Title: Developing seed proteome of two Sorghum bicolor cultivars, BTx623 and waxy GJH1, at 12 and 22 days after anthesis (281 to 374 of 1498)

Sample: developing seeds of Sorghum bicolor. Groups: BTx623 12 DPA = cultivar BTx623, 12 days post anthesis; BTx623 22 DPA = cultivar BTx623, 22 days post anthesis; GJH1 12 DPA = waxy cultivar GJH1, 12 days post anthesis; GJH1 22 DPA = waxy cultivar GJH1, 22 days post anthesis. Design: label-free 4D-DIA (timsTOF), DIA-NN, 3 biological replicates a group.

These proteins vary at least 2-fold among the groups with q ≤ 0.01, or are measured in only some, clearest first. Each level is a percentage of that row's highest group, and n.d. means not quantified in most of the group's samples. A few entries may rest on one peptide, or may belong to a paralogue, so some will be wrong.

gene_name	accession	protein_name	BTx623 12 DPA	BTx623 22 DPA	GJH1 12 DPA	GJH1 22 DPA
SORBI_3006G277600	C5YB25	Peroxidase	12	53	35	100
SORBI_3010G190800	C5Z625	Alpha-L-arabinofuranosidase B arabinose-binding domain-containing protein	68	23	100	68
SORBI_3004G006100	A0A1Z5RL36	Cytochrome P450	27	13	78	100
SORBI_3009G100900	C5YW81	CASP-like protein	21	48	48	100
SORBI_3001G087400	C5X0A2	HMA domain-containing protein	43	100	16	39
SORBI_3006G248300	A0A1B6PNR0	Lipoxygenase	100	30	50	15
SORBI_3008G184400	A0A1B6PEH1	Peptidase A1 domain-containing protein	19	22	39	100
SORBI_3005G206100	C5Y7G3	Uncharacterized protein	n.d.	22	n.d.	100
SORBI_3002G076600	A0A1W0W2U5	BHLH domain-containing protein	11	59	23	100
k2b	C5YXY4	Beta-kafirin	34	100	17	37
SORBI_3005G221200	A0A1Z5RKE8	Knottin scorpion toxin-like domain-containing protein	100	50	15	30
SORBI_3001G449700	A0A1Z5SAM0	hydroperoxide dehydratase	100	21	20	18
SORBI_3001G044800	C5WW34	galactinol--sucrose galactosyltransferase	100	98	42	10
SORBI_3002G391100	C5X3B9	Peroxiredoxin	24	100	31	90
SORBI_3008G019700	C5YQR2	Uncharacterized protein	29	19	100	67
SORBI_3009G032600	C5YZI4	Peroxidase	100	82	32	21
SORBI_3006G010100	C5YBR0	Terpene synthase	100	79	13	n.d.
SORBI_3006G157900	C5YCV8	C2 domain-containing protein	14	32	46	100
SORBI_3010G147600	C5Z372	Reticulon-like protein	24	99	34	100
SORBI_3002G215800	A0A1B6QCR4	Copper transport protein	14	30	39	100
SORBI_3002G207300	C5XCZ5	Senescence-associated protein	17	33	57	100
SORBI_3001G351400	A0A1B6QMS6	Peptidase C14 caspase domain-containing protein	13	70	23	100
atpA	A1E9S1	ATP synthase subunit alpha, chloroplastic	100	42	64	26
SORBI_3003G430100	C5XIH4	Uncharacterized protein	100	43	34	25
SORBI_3002G370300	A0A1W0W7B3	Pectinesterase	18	83	32	100
SORBI_3004G114600	A0A1Z5RLV3	Uncharacterized protein	25	100	n.d.	76
SORBI_3004G207500	C5XX67	GDSL esterase/lipase	100	9	n.d.	15
SORBI_3010G245800	C5Z8S7	Peroxidase	100	51	28	18
SORBI_3009G143100	C5YY74	Cytochrome b6-f complex iron-sulfur subunit, chloroplastic	100	46	50	22
SORBI_3006G173600	A0A1B6PMH2	Serine racemase	79	100	25	34
SORBI_3003G018800	C5XL24	Uncharacterized protein	19	37	82	100
SORBI_3003G106500	C5XF29	Uncharacterized protein	100	49	33	25
SORBI_3002G339200	A0A1W0W709	Chlorophyll a-b binding protein, chloroplastic	100	47	53	21
SORBI_3003G209800	A0A1W0VYB5	Chlorophyll a-b binding protein, chloroplastic	100	27	13	n.d.
SORBI_3003G052500	A0A1B6Q1J7	Photosystem I reaction center subunit XI, chloroplastic	100	58	59	18
SORBI_3006G005400	A0A1B6PJC6	VWFA domain-containing protein	100	25	65	n.d.
SORBI_3003G292400	C5XK02	Malic enzyme	23	96	25	100
SORBI_3003G085300	A0A1B6Q242	Bowman-Birk serine protease inhibitors family domain-containing protein	16	56	27	100
SORBI_3001G514400	C5WZ12	glutathione transferase	14	26	32	100
SORBI_3002G362400	C5XD70	rRNA N-glycosylase	23	87	15	100
SORBI_3008G030600	A0A1B6PBT7	Non-specific lipid-transfer protein	100	37	48	21
SORBI_3007G227000	A0A1Z5RBF2	GTP cyclohydrolase II	93	100	25	15
SORBI_3001G307000	C5WTE9	DUF7733 domain-containing protein	17	91	33	100
SORBI_3009G178200	C5YZX1	NADH-cytochrome b5 reductase	20	27	74	100
SORBI_3002G382100	C5X2J9	Bifunctional inhibitor/plant lipid transfer protein/seed storage helical domain-containing protein	89	100	22	52
SORBI_3002G160400	C5X8X7	Glucose-1-phosphate adenylyltransferase	31	36	81	100
SORBI_3009G161100	A0A1B6P9I7	NADP-dependent oxidoreductase domain-containing protein	100	51	14	12
SORBI_3003G071901	A0A1W0VW21	Metallothionein-like protein	16	46	28	100
SORBI_3002G164400	C5X915	Alpha/beta hydrolase fold-3 domain-containing protein	59	100	20	26
SORBI_3004G301800	C5XS49	Legumain prodomain domain-containing protein	18	73	18	100
SORBI_3001G473200	C5WUR6	Bifunctional inhibitor/plant lipid transfer protein/seed storage helical domain-containing protein	20	17	60	100
SORBI_3006G006100	C5YBM2	Uncharacterized protein	100	24	69	27
SORBI_3005G116000	A0A1B6PRV0	Bifunctional inhibitor/plant lipid transfer protein/seed storage helical domain-containing protein	17	20	59	100
SORBI_3010G070900	A0A1W0VRU8	Meiosis 5	18	n.d.	100	53
SORBI_3004G238500	C5XYT6	Geranylgeranyl diphosphate reductase, chloroplastic	100	30	76	27
SORBI_3010G024600	C5Z3E0	CAF17 C-terminal domain-containing protein	29	100	42	85
SORBI_3003G385500	C5XES4	Lipoxygenase	100	7	7	20
SORBI_3003G397600	C5XFL1	Uncharacterized protein	14	100	26	85
SORBI_3009G078500	A0A1B6P7E7	Esterase	100	52	26	23
SORBI_3002G042300	A0A1W0W284	Alpha/beta hydrolase fold-3 domain-containing protein	20	56	51	100
SORBI_3004G086200	A0A194YNE5	peptidylprolyl isomerase	95	100	26	63
SORBI_3009G227201	A0A1Z5R4W2	Probable purine permease	19	46	65	100
SORBI_3009G017000	A0A1Z5R1G3	DUF674 domain-containing protein	21	44	58	100
SORBI_3002G345500	A0A1B6QF20	Knottins-like domain-containing protein	11	n.d.	100	32
SORBI_3002G211501	A0A1W0W584	Uncharacterized protein	100	97	12	63
SORBI_3003G350400	C5XPM9	Osmotin-like protein	22	100	26	91
SORBI_3005G071200	A0A1B6PQP7	Knottin scorpion toxin-like domain-containing protein	100	11	32	n.d.
SORBI_3008G136000	C5YPZ1	Uncharacterized protein	100	41	41	30
SORBI_3001G329800	C5WVL6	Allene oxide cyclase, chloroplastic	100	45	34	28
SORBI_3002G421300	A0A1B6QGF1	PH domain-containing protein	23	100	17	49
SORBI_3003G364400	C5XQJ3	Ferredoxin	n.d.	83	12	100
SORBI_3009G088800	C5YVA1	Uncharacterized protein	22	92	14	100
SORBI_3001G385900	C5X1Q1	PH domain-containing protein	27	100	28	97
SORBI_3009G233800	A0A1B6PA42	Uncharacterized protein ycf23	n.d.	20	84	100
SORBI_3001G411300	C5WNM7	Large ribosomal subunit protein uL10c	100	46	33	19
Sb03g046810	P84516	Cationic peroxidase SPC4	23	100	22	80
SORBI_3001G196700	C5WW86	Serine carboxypeptidase S28 family protein	27	77	28	100
SORBI_3002G027600	C5X8V2	non-specific serine/threonine protein kinase	100	27	71	28
SORBI_3005G224500	C5Y8G7	Peptidase A1 domain-containing protein	26	92	31	100
SORBI_3006G041000	C5YDV5	Enoyl reductase (ER) domain-containing protein	87	100	26	37
SORBI_3010G044900	C5Z4E5	Esterase	87	100	36	28
SORBI_3006G153600	C5YCH5	Isochorismatase-like domain-containing protein	38	100	27	92
SORBI_3001G531400	C5X102	Riboflavin biosynthesis protein PYRD, chloroplastic	30	36	89	100
SORBI_3010G231900	C5Z861	Phytocyanin domain-containing protein	27	52	28	100
SORBI_3006G155300	C5YCI9	Uncharacterized protein	13	100	20	86
SORBI_3007G116700	A0A1B6PHC9	Enoyl reductase (ER) domain-containing protein	100	51	69	27
SORBI_3004G309200	C5XSV0	Alpha-amylase	100	39	25	18
SORBI_3007G170400	C5YN83	Chalcone synthase	100	29	12	n.d.
SORBI_3005G196400	A0A1B6PTK8	Knottins-like domain-containing protein	100	42	41	18
SORBI_3005G078500	A0A1Z5RIF3	Bifunctional inhibitor/plant lipid transfer protein/seed storage helical domain-containing protein	100	17	50	37
SORBI_3005G165700	C5Y598	Plant antimicrobial peptide domain-containing protein	24	100	17	82
SORBI_3002G316700	A0A1B6QEH8	F-ATPase gamma subunit	100	39	61	28
SORBI_3007G047300	C5YH12	Caffeic acid 3-O-methyltransferase	100	30	81	25
SORBI_3001G011400	C5WSV8	CRAL-TRIO domain-containing protein	100	25	73	23